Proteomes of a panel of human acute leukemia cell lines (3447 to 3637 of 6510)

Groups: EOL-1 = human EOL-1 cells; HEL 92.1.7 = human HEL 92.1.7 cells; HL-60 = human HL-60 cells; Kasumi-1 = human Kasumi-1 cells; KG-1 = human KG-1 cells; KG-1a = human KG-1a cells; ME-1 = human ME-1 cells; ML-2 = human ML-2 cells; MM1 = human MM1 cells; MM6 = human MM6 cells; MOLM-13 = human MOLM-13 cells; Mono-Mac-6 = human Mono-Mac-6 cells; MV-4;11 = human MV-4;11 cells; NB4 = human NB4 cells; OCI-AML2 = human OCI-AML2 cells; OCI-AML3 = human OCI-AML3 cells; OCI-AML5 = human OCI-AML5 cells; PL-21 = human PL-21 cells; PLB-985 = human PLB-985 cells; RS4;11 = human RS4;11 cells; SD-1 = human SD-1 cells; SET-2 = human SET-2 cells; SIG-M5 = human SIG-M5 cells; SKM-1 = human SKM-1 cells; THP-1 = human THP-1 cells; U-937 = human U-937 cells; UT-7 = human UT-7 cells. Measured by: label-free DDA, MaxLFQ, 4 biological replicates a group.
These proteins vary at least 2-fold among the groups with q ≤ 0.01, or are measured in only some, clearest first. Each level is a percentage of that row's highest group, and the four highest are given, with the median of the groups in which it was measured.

Symbol	Protein	Levels
SEPTIN7	Septin-7	KG-1a (100), KG-1 (87), ME-1 (85), SET-2 (67), median of 27 (52)
RAB10	Ras-related protein Rab-10	HL-60 (100), HEL 92.1.7 (79), U-937 (77), PLB-985 (73), median of 27 (54)
MRTO4	mRNA turnover protein 4 homolog	UT-7 (100), U-937 (95), HEL 92.1.7 (93), PLB-985 (93), median of 27 (67)
PRPF31	U4/U6 small nuclear ribonucleoprotein Prp31	SET-2 (100), SD-1 (96), EOL-1 (93), PLB-985 (92), median of 27 (75)
DBR1	Lariat debranching enzyme	SIG-M5 (100), THP-1 (96), ML-2 (92), PLB-985 (88), median of 27 (74)
HAGH	Hydroxyacylglutathione hydrolase, mitochondrial	SKM-1 (100), OCI-AML3 (96), MM1 (93), PL-21 (91), median of 27 (71)
NDUFA5	NADH dehydrogenase [ubiquinone] 1 alpha subcomplex subunit 5	HL-60 (100), OCI-AML5 (79), MOLM-13 (73), OCI-AML2 (65), median of 27 (49)
PARP4	Protein mono-ADP-ribosyltransferase PARP4	MM1 (100), ML-2 (86), SD-1 (66), OCI-AML5 (47), median of 24 (36)
TRMT61A	tRNA (adenine(58)-N(1))-methyltransferase catalytic subunit TRMT61A	UT-7 (100), U-937 (90), HL-60 (84), KG-1 (77), median of 27 (57)
SRPK2	SRSF protein kinase 2	RS4;11 (100), NB4 (72), UT-7 (67), OCI-AML3 (67), median of 27 (46)
TIMM50	Mitochondrial import inner membrane translocase subunit TIM50	UT-7 (100), HL-60 (79), PLB-985 (78), KG-1a (77), median of 27 (53)
CBR3	Carbonyl reductase [NADPH] 3	SET-2 (100), MM1 (49), OCI-AML5 (42), Mono-Mac-6 (41), median of 13 (36)
S100A13	Protein S100-A13	SET-2 (100), RS4;11 (20), UT-7 (14), MM1 (7)
MTG1	Mitochondrial ribosome-associated GTPase 1	SD-1 (100), HL-60 (76), Kasumi-1 (73), Mono-Mac-6 (65), median of 26 (49)
SEC22B	Vesicle-trafficking protein SEC22b	PL-21 (100), THP-1 (85), UT-7 (85), SD-1 (83), median of 27 (59)
VLDLR	Very low-density lipoprotein receptor	RS4;11 (100), MV-4;11 (55), ML-2 (42), PLB-985 (41), median of 14 (19)
ATP6V1E1	V-type proton ATPase subunit E 1	Mono-Mac-6 (100), MM1 (95), PL-21 (95), MM6 (82), median of 27 (61)
RBM42	RNA-binding protein 42	UT-7 (100), EOL-1 (78), SIG-M5 (76), RS4;11 (75), median of 27 (63)
SPINDOC	Spindlin interactor and repressor of chromatin-binding protein	RS4;11 (100), KG-1a (51), SET-2 (49), NB4 (46), median of 18 (24)
PSMA3	Proteasome subunit alpha type-3	SD-1 (100), U-937 (82), SIG-M5 (82), KG-1a (77), median of 27 (62)
HOXA10	Homeobox protein Hox-A10	RS4;11 (100), MV-4;11 (69), OCI-AML3 (69), MM6 (64), median of 15 (42)
LYRM4	LYR motif-containing protein 4	HL-60 (100), ME-1 (78), ML-2 (71), UT-7 (68), median of 26 (41)
UBE2O	(E3-independent) E2 ubiquitin-conjugating enzyme	Kasumi-1 (100), Mono-Mac-6 (83), MM6 (83), KG-1a (76), median of 27 (59)
ARFGAP1	ADP-ribosylation factor GTPase-activating protein 1	UT-7 (100), ME-1 (94), PL-21 (94), MM6 (83), median of 27 (61)
ELOVL1	Very long chain fatty acid elongase 1	SET-2 (100), ME-1 (69), KG-1 (47), THP-1 (44), median of 21 (32)
NECAP2	Adaptin ear-binding coat-associated protein 2	MM1 (100), UT-7 (97), Mono-Mac-6 (94), SD-1 (85), median of 27 (50)
IL2RG	Cytokine receptor common subunit gamma	KG-1a (100), U-937 (95), KG-1 (64), SD-1 (42), median of 15 (24)
CDYL	Chromodomain Y-like protein	UT-7 (100), NB4 (73), MM6 (69), KG-1 (62), median of 27 (46)
MRM3	rRNA methyltransferase 3, mitochondrial	SIG-M5 (100), SD-1 (80), OCI-AML2 (72), HL-60 (71), median of 27 (46)
TEX10	Testis-expressed protein 10	RS4;11 (100), HL-60 (100), HEL 92.1.7 (92), SD-1 (79), median of 27 (57)
VPS53	Vacuolar protein sorting-associated protein 53 homolog	SET-2 (100), UT-7 (82), U-937 (76), RS4;11 (73), median of 27 (51)
ALAS1	5-aminolevulinate synthase, non-specific, mitochondrial	SKM-1 (100), PL-21 (67), U-937 (66), NB4 (61), median of 22 (33)
LMNB2	Lamin-B2	MV-4;11 (100), KG-1a (98), EOL-1 (83), MOLM-13 (80), median of 27 (63)
SEC61A1	Protein transport protein Sec61 subunit alpha isoform 1	HL-60 (100), Kasumi-1 (85), KG-1 (81), Mono-Mac-6 (79), median of 27 (65)
RPF2	Ribosome production factor 2 homolog	PLB-985 (100), HL-60 (97), Kasumi-1 (92), U-937 (77), median of 27 (58)
TMEM69	Transmembrane protein 69	HEL 92.1.7 (100), SET-2 (97), UT-7 (40), SD-1 (34), median of 18 (24)
RNF113A	E3 ubiquitin-protein ligase RNF113A	OCI-AML2 (100), SIG-M5 (85), U-937 (74), Mono-Mac-6 (71), median of 27 (58)
PDE12	2',5'-phosphodiesterase 12	HL-60 (100), RS4;11 (91), NB4 (87), PL-21 (85), median of 27 (71)
KPNA6	Importin subunit alpha-7	THP-1 (100), HL-60 (96), KG-1a (95), UT-7 (93), median of 27 (72)
AP3D1	AP-3 complex subunit delta-1	EOL-1 (100), KG-1a (89), PL-21 (86), MV-4;11 (86), median of 27 (69)
CAD	Multifunctional protein CAD	HL-60 (100), U-937 (94), NB4 (89), HEL 92.1.7 (87), median of 27 (67)
TMOD3	Tropomodulin-3	U-937 (100), OCI-AML2 (98), THP-1 (83), Mono-Mac-6 (83), median of 27 (68)
KHDRBS1	KH domain-containing, RNA-binding, signal transduction-associated protein 1	UT-7 (100), HEL 92.1.7 (99), RS4;11 (97), KG-1a (87), median of 27 (69)
POLR3A	DNA-directed RNA polymerase III subunit RPC1	UT-7 (100), SET-2 (95), HL-60 (90), RS4;11 (85), median of 27 (66)
RFC5	Replication factor C subunit 5	HL-60 (100), NB4 (72), ML-2 (65), KG-1a (59), median of 27 (48)
PNISR	Arginine/serine-rich protein PNISR	THP-1 (100), SKM-1 (98), UT-7 (94), PL-21 (93), median of 27 (65)
MAP2K1	Dual specificity mitogen-activated protein kinase kinase 1	SD-1 (100), SET-2 (98), UT-7 (92), KG-1 (75), median of 27 (54)
OSGEP	tRNA N6-adenosine threonylcarbamoyltransferase	Mono-Mac-6 (100), MM6 (94), MV-4;11 (86), UT-7 (82), median of 27 (76)
PDPR	Pyruvate dehydrogenase phosphatase regulatory subunit, mitochondrial	KG-1a (100), SET-2 (87), Kasumi-1 (86), NB4 (80), median of 27 (62)
PGAM1	Phosphoglycerate mutase 1	OCI-AML2 (100), OCI-AML3 (91), THP-1 (84), NB4 (79), median of 27 (58)
DDX19A	ATP-dependent RNA helicase DDX19A	KG-1 (100), KG-1a (89), NB4 (89), SET-2 (85), median of 27 (61)
TMEM128	Transmembrane protein 128	MM1 (100), Mono-Mac-6 (84), HL-60 (74), MM6 (65), median of 20 (40)
WDR46	WD repeat-containing protein 46	HEL 92.1.7 (100), PLB-985 (98), SIG-M5 (96), OCI-AML5 (88), median of 27 (62)
COPE	Coatomer subunit epsilon	PL-21 (100), MM6 (87), OCI-AML3 (84), U-937 (84), median of 27 (66)
TWF2	Twinfilin-2	U-937 (100), SKM-1 (94), MOLM-13 (92), SIG-M5 (83), median of 27 (58)
MAP7	Ensconsin	ME-1 (100), UT-7 (84), KG-1a (61), KG-1 (32), median of 14 (20)
RPRD1A	Regulation of nuclear pre-mRNA domain-containing protein 1A	HEL 92.1.7 (100), UT-7 (98), ME-1 (95), RS4;11 (94), median of 27 (53)
WIZ	Protein Wiz	KG-1a (100), RS4;11 (91), UT-7 (84), EOL-1 (78), median of 27 (54)
EEFSEC	Selenocysteine-specific elongation factor	SET-2 (100), ML-2 (92), NB4 (84), PLB-985 (82), median of 27 (61)
UBA6	Ubiquitin-like modifier-activating enzyme 6	Kasumi-1 (100), SET-2 (92), HL-60 (92), EOL-1 (89), median of 27 (64)
TNIK	TRAF2 and NCK-interacting protein kinase	HEL 92.1.7 (100), SET-2 (68), SD-1 (55), KG-1a (50), median of 10 (30)
NCS1	Neuronal calcium sensor 1	OCI-AML5 (100), OCI-AML3 (90), OCI-AML2 (87), SKM-1 (84), median of 15 (45)
CCT6A	T-complex protein 1 subunit zeta	PLB-985 (100), HEL 92.1.7 (98), EOL-1 (94), NB4 (91), median of 27 (82)
IDH3A	Isocitrate dehydrogenase [NAD] subunit alpha, mitochondrial	HL-60 (100), SD-1 (88), PLB-985 (87), SKM-1 (86), median of 27 (55)
AKT1	RAC-alpha serine/threonine-protein kinase	MV-4;11 (100), Mono-Mac-6 (86), HL-60 (86), OCI-AML3 (79), median of 27 (53)
FAM136A	Protein FAM136A	NB4 (100), SIG-M5 (90), Kasumi-1 (89), HEL 92.1.7 (85), median of 27 (59)
MAP1S	Microtubule-associated protein 1S	UT-7 (100), Kasumi-1 (100), EOL-1 (86), RS4;11 (82), median of 27 (57)
PRKDC	DNA-dependent protein kinase catalytic subunit	KG-1 (100), MOLM-13 (84), RS4;11 (81), HEL 92.1.7 (77), median of 27 (59)
PA2G4	Proliferation-associated protein 2G4	PLB-985 (100), HEL 92.1.7 (93), ML-2 (90), HL-60 (90), median of 27 (74)
TMEM214	Transmembrane protein 214	SD-1 (100), HL-60 (97), SKM-1 (81), U-937 (76), median of 27 (52)
CD151	CD151 antigen	HL-60 (100), ME-1 (52), NB4 (50), UT-7 (47), median of 27 (33)
SLC37A4	Glucose-6-phosphate exchanger SLC37A4	HL-60 (100), ME-1 (96), SET-2 (26), HEL 92.1.7 (23), median of 12 (15)
GEMIN2	Gem-associated protein 2	SET-2 (100), MM6 (79), KG-1 (77), UT-7 (75), median of 27 (53)
RFK	Riboflavin kinase	U-937 (100), UT-7 (76), Mono-Mac-6 (35), HEL 92.1.7 (33), median of 21 (23)
MAN1A1	Mannosyl-oligosaccharide 1,2-alpha-mannosidase IA	EOL-1 (100), UT-7 (50), SET-2 (33), HEL 92.1.7 (27), median of 13 (20)
NSMCE1	Non-structural maintenance of chromosomes element 1 homolog	SD-1 (100), RS4;11 (88), SET-2 (77), MM1 (65), median of 27 (46)
EEF1D	Elongation factor 1-delta	KG-1a (100), KG-1 (82), HEL 92.1.7 (82), U-937 (73), median of 27 (64)
MIF4GD	MIF4G domain-containing protein	MM1 (100), OCI-AML3 (82), SD-1 (77), OCI-AML2 (71), median of 26 (49)
DNAJC2	DnaJ homolog subfamily C member 2	RS4;11 (100), UT-7 (95), Kasumi-1 (83), KG-1 (80), median of 27 (59)
FBXL6	F-box/LRR-repeat protein 6	SKM-1 (100), OCI-AML2 (77), OCI-AML5 (71), KG-1 (66), median of 24 (41)
RBM8A	RNA-binding protein 8A	UT-7 (100), PL-21 (82), U-937 (76), SET-2 (74), median of 27 (52)
COG3	Conserved oligomeric Golgi complex subunit 3	ML-2 (100), MOLM-13 (93), HL-60 (92), THP-1 (91), median of 27 (43)
ARSA	Arylsulfatase A	MM1 (100), OCI-AML2 (59), ML-2 (57), MOLM-13 (47), median of 15 (35)
HERC2	E3 ubiquitin-protein ligase HERC2	SET-2 (100), OCI-AML3 (94), UT-7 (88), OCI-AML2 (84), median of 27 (45)
UBAP2L	Ubiquitin-associated protein 2-like	OCI-AML3 (100), OCI-AML5 (95), UT-7 (95), PLB-985 (92), median of 27 (71)
SARDH	Sarcosine dehydrogenase, mitochondrial	KG-1 (100), PLB-985 (9), MOLM-13 (5), MV-4;11 (5), median of 6 (5)
SMNDC1	Survival of motor neuron-related-splicing factor 30	NB4 (100), THP-1 (83), U-937 (81), Kasumi-1 (80), median of 27 (62)
ANKRD44	Serine/threonine-protein phosphatase 6 regulatory ankyrin repeat subunit B	OCI-AML3 (100), EOL-1 (99), SD-1 (89), MM1 (75), median of 27 (52)
KPNA3	Importin subunit alpha-4	U-937 (100), PL-21 (82), SD-1 (81), PLB-985 (76), median of 27 (62)
COX6A1	Cytochrome c oxidase subunit 6A1, mitochondrial	OCI-AML2 (100), NB4 (90), KG-1a (90), OCI-AML3 (84), median of 26 (54)
CMC2	COX assembly mitochondrial protein 2 homolog	HEL 92.1.7 (100), SKM-1 (88), SD-1 (85), PL-21 (79), median of 27 (47)
ANAPC7	Anaphase-promoting complex subunit 7	ML-2 (100), U-937 (85), HEL 92.1.7 (77), THP-1 (71), median of 27 (61)
TMEM9	Proton-transporting V-type ATPase complex assembly regulator TMEM9	HEL 92.1.7 (100), UT-7 (65), SET-2 (60), SKM-1 (44), median of 14 (26)
PRCC	Proline-rich protein PRCC	UT-7 (100), PLB-985 (97), OCI-AML5 (93), THP-1 (89), median of 27 (61)
EFL1	Elongation factor-like GTPase 1	ML-2 (100), HEL 92.1.7 (82), U-937 (80), Kasumi-1 (79), median of 27 (60)
STMN1	Stathmin	Kasumi-1 (100), RS4;11 (98), OCI-AML2 (85), EOL-1 (78), median of 27 (62)
GGA1	ADP-ribosylation factor-binding protein GGA1	MM1 (100), PL-21 (74), EOL-1 (69), THP-1 (68), median of 27 (44)
ILF3	Interleukin enhancer-binding factor 3	NB4 (100), UT-7 (98), HEL 92.1.7 (88), KG-1a (77), median of 27 (60)
TALDO1	Transaldolase	MM1 (100), SKM-1 (99), Mono-Mac-6 (92), ME-1 (88), median of 27 (63)
MMUT	Methylmalonyl-CoA mutase, mitochondrial	SET-2 (100), HL-60 (86), OCI-AML2 (86), EOL-1 (80), median of 27 (57)
UQCRC1	Cytochrome b-c1 complex subunit 1, mitochondrial	HL-60 (100), MOLM-13 (77), MV-4;11 (75), ML-2 (74), median of 27 (54)
SURF2	Surfeit locus protein 2	UT-7 (100), RS4;11 (95), SKM-1 (89), Kasumi-1 (73), median of 22 (49)
TRAPPC12	Trafficking protein particle complex subunit 12	MM1 (100), ME-1 (95), Mono-Mac-6 (94), MM6 (87), median of 27 (70)
MRPS9	Small ribosomal subunit protein uS9m	HL-60 (100), PLB-985 (67), SIG-M5 (67), KG-1 (63), median of 27 (49)
PEX14	Peroxisomal membrane protein PEX14	Mono-Mac-6 (100), SET-2 (99), HL-60 (86), MM6 (80), median of 27 (56)
ATP1A1	Sodium/potassium-transporting ATPase subunit alpha-1	PL-21 (100), PLB-985 (99), HL-60 (96), SD-1 (96), median of 27 (74)
NAB2	NGFI-A-binding protein 2	NB4 (100), THP-1 (92), UT-7 (52), ML-2 (34), median of 19 (24)
MAGT1	Dolichyl-diphosphooligosaccharide--protein glycosyltransferase subunit MAGT1	SET-2 (100), HL-60 (96), KG-1a (88), ME-1 (87), median of 27 (56)
CUL2	Cullin-2	UT-7 (100), SET-2 (97), HEL 92.1.7 (84), Kasumi-1 (80), median of 27 (57)
ROMO1	Reactive oxygen species modulator 1	HL-60 (100), PL-21 (71), THP-1 (63), ME-1 (62), median of 25 (41)
PTPA	Serine/threonine-protein phosphatase 2A activator	Mono-Mac-6 (100), SET-2 (96), MM6 (95), MM1 (95), median of 27 (67)
DCAF7	DDB1- and CUL4-associated factor 7	SET-2 (100), UT-7 (66), RS4;11 (60), MM6 (54), median of 27 (43)
GRSF1	G-rich sequence factor 1	SET-2 (100), HL-60 (94), SKM-1 (75), KG-1a (74), median of 27 (64)
UBA5	Ubiquitin-like modifier-activating enzyme 5	HEL 92.1.7 (100), SET-2 (99), KG-1a (94), NB4 (89), median of 27 (71)
MARK2	Serine/threonine-protein kinase MARK2	KG-1a (100), KG-1 (78), SKM-1 (72), SET-2 (68), median of 27 (58)
CKAP5	Cytoskeleton-associated protein 5	RS4;11 (100), KG-1 (91), UT-7 (91), OCI-AML3 (90), median of 27 (61)
THEM4	Acyl-coenzyme A thioesterase THEM4	HEL 92.1.7 (100), KG-1 (90), HL-60 (70), U-937 (63), median of 20 (36)
CLEC3B	Tetranectin	HL-60 (100), ML-2 (40), U-937 (36), Kasumi-1 (32), median of 13 (16)
EEF2K	Eukaryotic elongation factor 2 kinase	MV-4;11 (100), RS4;11 (64), ML-2 (63), MOLM-13 (61), median of 27 (49)
SCFD1	Sec1 family domain-containing protein 1	SET-2 (100), Mono-Mac-6 (100), Kasumi-1 (98), MM6 (86), median of 27 (69)
OCIAD1	OCIA domain-containing protein 1	HL-60 (100), Kasumi-1 (98), MM6 (95), MM1 (92), median of 27 (56)
STX4	Syntaxin-4	MM1 (100), HL-60 (97), UT-7 (91), MOLM-13 (88), median of 27 (61)
ETF1	Eukaryotic peptide chain release factor subunit 1	Mono-Mac-6 (100), U-937 (97), MM6 (97), SIG-M5 (96), median of 27 (75)
NHP2	H/ACA ribonucleoprotein complex subunit 2	Kasumi-1 (100), KG-1 (88), NB4 (83), ME-1 (81), median of 27 (60)
RCC2	Protein RCC2	SET-2 (100), U-937 (93), Mono-Mac-6 (90), OCI-AML5 (84), median of 27 (66)
DOHH	Deoxyhypusine hydroxylase	U-937 (100), PL-21 (94), KG-1a (89), PLB-985 (73), median of 27 (57)
PTK2	Focal adhesion kinase 1	KG-1 (100), HEL 92.1.7 (70), Kasumi-1 (40), SET-2 (37), median of 10 (35)
TXNL1	Thioredoxin-like protein 1	HEL 92.1.7 (100), KG-1a (90), UT-7 (90), ME-1 (88), median of 27 (53)
MGA	MAX gene-associated protein	MM6 (100), HEL 92.1.7 (91), OCI-AML3 (88), EOL-1 (80), median of 25 (54)
XPNPEP3	Xaa-Pro aminopeptidase 3	SIG-M5 (100), SD-1 (83), OCI-AML3 (81), PL-21 (72), median of 26 (42)
TMEM201	Transmembrane protein 201	HL-60 (100), U-937 (78), UT-7 (74), KG-1 (74), median of 27 (54)
LENG9	Leukocyte receptor cluster member 9	MV-4;11 (100), MOLM-13 (71), OCI-AML3 (68), EOL-1 (64), median of 16 (35)
PWP2	Periodic tryptophan protein 2 homolog	HL-60 (100), ME-1 (89), HEL 92.1.7 (88), SD-1 (86), median of 27 (62)
EIF3G	Eukaryotic translation initiation factor 3 subunit G	UT-7 (100), NB4 (90), EOL-1 (76), OCI-AML5 (73), median of 27 (56)
EDC4	Enhancer of mRNA-decapping protein 4	THP-1 (100), NB4 (98), PLB-985 (86), HL-60 (86), median of 27 (67)
MRPL54	Large ribosomal subunit protein mL54	HL-60 (100), PLB-985 (99), ME-1 (93), SD-1 (79), median of 23 (57)
SRPK1	SRSF protein kinase 1	KG-1 (100), EOL-1 (89), MM6 (86), U-937 (80), median of 27 (57)
SGTA	Small glutamine-rich tetratricopeptide repeat-containing protein alpha	KG-1a (100), Mono-Mac-6 (85), PL-21 (81), KG-1 (78), median of 27 (62)
TM9SF4	Transmembrane 9 superfamily member 4	THP-1 (100), U-937 (98), HL-60 (91), PL-21 (70), median of 27 (54)
WASH3P/WASH2P/WASHC1	Putative WAS protein family homolog 3	ML-2 (100), MOLM-13 (95), MV-4;11 (93), OCI-AML3 (90), median of 27 (64)
NUP155	Nuclear pore complex protein Nup155	HL-60 (100), PLB-985 (61), NB4 (55), THP-1 (52), median of 27 (42)
STT3B	Dolichyl-diphosphooligosaccharide--protein glycosyltransferase subunit STT3B	ME-1 (100), HL-60 (97), Kasumi-1 (93), NB4 (83), median of 27 (62)
DDX47	Probable ATP-dependent RNA helicase DDX47	PLB-985 (100), HL-60 (97), ME-1 (87), Kasumi-1 (82), median of 27 (59)
PFDN5	Prefoldin subunit 5	MM6 (100), UT-7 (82), PL-21 (79), SET-2 (73), median of 27 (54)
TIMM9	Mitochondrial import inner membrane translocase subunit Tim9	KG-1a (100), PLB-985 (80), U-937 (74), SET-2 (71), median of 27 (52)
ICMT	Protein-S-isoprenylcysteine O-methyltransferase	HL-60 (100), MM6 (67), THP-1 (64), U-937 (63), median of 23 (45)
MAT2B	Methionine adenosyltransferase 2 subunit beta	RS4;11 (100), PLB-985 (88), ME-1 (87), SKM-1 (86), median of 27 (66)
CROCC	Rootletin	SD-1 (100), Mono-Mac-6 (89), KG-1 (87), U-937 (67), median of 25 (36)
DGCR8	Microprocessor complex subunit DGCR8	RS4;11 (100), SKM-1 (96), PLB-985 (80), EOL-1 (77), median of 27 (60)
POLR3D	DNA-directed RNA polymerase III subunit RPC4	RS4;11 (100), SD-1 (98), PL-21 (95), UT-7 (91), median of 27 (66)
GOLPH3L	Golgi phosphoprotein 3-like	THP-1 (100), UT-7 (99), PL-21 (91), SET-2 (66), median of 27 (51)
PPP4R1	Serine/threonine-protein phosphatase 4 regulatory subunit 1	UT-7 (100), ML-2 (94), U-937 (90), HL-60 (89), median of 27 (61)
PCBP2	Poly(rC)-binding protein 2	THP-1 (100), OCI-AML3 (67), SET-2 (66), NB4 (65), median of 27 (55)
DIS3	Exosome complex exonuclease RRP44	U-937 (100), MOLM-13 (80), HL-60 (79), PL-21 (72), median of 27 (56)
SPOUT1	28S rRNA (uridine-N(3))-methyltransferase	Kasumi-1 (100), SKM-1 (84), SD-1 (82), ML-2 (76), median of 27 (50)
CCT5	T-complex protein 1 subunit epsilon	HEL 92.1.7 (100), SIG-M5 (94), SD-1 (89), ME-1 (85), median of 27 (77)
FAF1	FAS-associated factor 1	HEL 92.1.7 (100), UT-7 (78), Mono-Mac-6 (73), MM1 (72), median of 27 (55)
MECR	Enoyl-[acyl-carrier-protein] reductase, mitochondrial	HL-60 (100), Kasumi-1 (87), ME-1 (71), THP-1 (66), median of 26 (42)
NPLOC4	Nuclear protein localization protein 4 homolog	Mono-Mac-6 (100), SET-2 (98), MM6 (88), HEL 92.1.7 (69), median of 27 (56)
PTPMT1	Phosphatidylglycerophosphatase and protein-tyrosine phosphatase 1	ME-1 (100), HL-60 (94), Kasumi-1 (91), KG-1 (71), median of 22 (39)
DIDO1	Death-inducer obliterator 1	MV-4;11 (100), OCI-AML2 (82), OCI-AML3 (81), OCI-AML5 (79), median of 27 (66)
CXCR2	C-X-C chemokine receptor type 2	SKM-1 (100), ML-2 (86), OCI-AML5 (34), PL-21 (23), median of 9 (20)
SIAE	Sialate O-acetylesterase	ME-1 (100), MM1 (87), MOLM-13 (83), OCI-AML5 (67), median of 16 (36)
CTBP1	C-terminal-binding protein 1	KG-1a (100), NB4 (84), SKM-1 (73), ME-1 (68), median of 27 (47)
H2AZ2/H2AZ1	Histone H2A.V	THP-1 (100), ML-2 (96), HL-60 (95), NB4 (90), median of 27 (70)
NSUN2	RNA cytosine C(5)-methyltransferase NSUN2	PLB-985 (100), NB4 (93), OCI-AML3 (88), HL-60 (79), median of 27 (55)
PODXL2	Podocalyxin-like protein 2	PLB-985 (100), MM6 (93), SKM-1 (34), OCI-AML5 (29), median of 14 (25)
NOSIP	Nitric oxide synthase-interacting protein	UT-7 (100), U-937 (82), KG-1a (81), RS4;11 (75), median of 27 (57)
PRR11	Proline-rich protein 11	OCI-AML3 (100), UT-7 (82), KG-1 (65), THP-1 (59), median of 21 (41)
USP24	Ubiquitin carboxyl-terminal hydrolase 24	HEL 92.1.7 (100), ME-1 (75), SKM-1 (73), EOL-1 (71), median of 27 (55)
SMAD3	Mothers against decapentaplegic homolog 3	KG-1 (100), KG-1a (95), ME-1 (88), HEL 92.1.7 (88), median of 27 (59)
ATP6V1A	V-type proton ATPase catalytic subunit A	PL-21 (100), Mono-Mac-6 (92), MM1 (89), EOL-1 (79), median of 27 (61)
MOB1A	MOB kinase activator 1A	SKM-1 (100), SIG-M5 (92), SD-1 (91), NB4 (86), median of 27 (60)
CSNK1G2	Casein kinase I isoform gamma-2	EOL-1 (100), RS4;11 (95), MV-4;11 (92), MOLM-13 (77), median of 27 (54)
ORMDL2	ORM1-like protein 2	ML-2 (100), MM1 (73), HL-60 (63), SD-1 (61), median of 22 (30)
SNX5	Sorting nexin-5	THP-1 (100), Kasumi-1 (84), ME-1 (82), UT-7 (80), median of 27 (62)
HERC1	Probable E3 ubiquitin-protein ligase HERC1	HEL 92.1.7 (100), SET-2 (96), U-937 (85), UT-7 (81), median of 27 (41)
RBBP7	Histone-binding protein RBBP7	U-937 (100), SET-2 (70), KG-1a (67), NB4 (67), median of 27 (48)
TRMT2A	tRNA (uracil-5-)-methyltransferase homolog A	HL-60 (100), PLB-985 (79), OCI-AML5 (78), THP-1 (76), median of 27 (57)
RPRD2	Regulation of nuclear pre-mRNA domain-containing protein 2	RS4;11 (100), SKM-1 (98), PLB-985 (98), UT-7 (96), median of 27 (65)
EPN1	Epsin-1	EOL-1 (100), MV-4;11 (99), MOLM-13 (86), SET-2 (81), median of 26 (58)
UBE2D3/UBE2D2	Ubiquitin-conjugating enzyme E2 D3	OCI-AML2 (100), SKM-1 (96), EOL-1 (93), PLB-985 (91), median of 26 (79)
KIF22	Kinesin-like protein KIF22	RS4;11 (100), SKM-1 (97), PL-21 (95), ML-2 (94), median of 27 (59)
PBRM1	Protein polybromo-1	RS4;11 (100), THP-1 (92), HEL 92.1.7 (86), NB4 (77), median of 27 (67)
CDK13	Cyclin-dependent kinase 13	MV-4;11 (100), ML-2 (94), NB4 (88), OCI-AML3 (84), median of 27 (60)
PPP1R2/PPP1R2B	Protein phosphatase inhibitor 2	MM1 (100), Mono-Mac-6 (81), KG-1a (76), OCI-AML2 (73), median of 27 (46)
MSN	Moesin	U-937 (100), OCI-AML3 (100), SET-2 (99), MOLM-13 (95), median of 27 (65)
NARF	Nuclear prelamin A recognition factor	UT-7 (100), SET-2 (57), MM6 (34), KG-1a (32), median of 26 (20)
NDUFAB1	Acyl carrier protein, mitochondrial	HL-60 (100), OCI-AML2 (75), SET-2 (72), PLB-985 (68), median of 27 (52)
CRYL1	Lambda-crystallin homolog	ME-1 (100), PL-21 (81), ML-2 (72), MM1 (60), median of 14 (37)
EEF1G	Elongation factor 1-gamma	KG-1a (100), MM6 (97), SET-2 (95), KG-1 (87), median of 27 (65)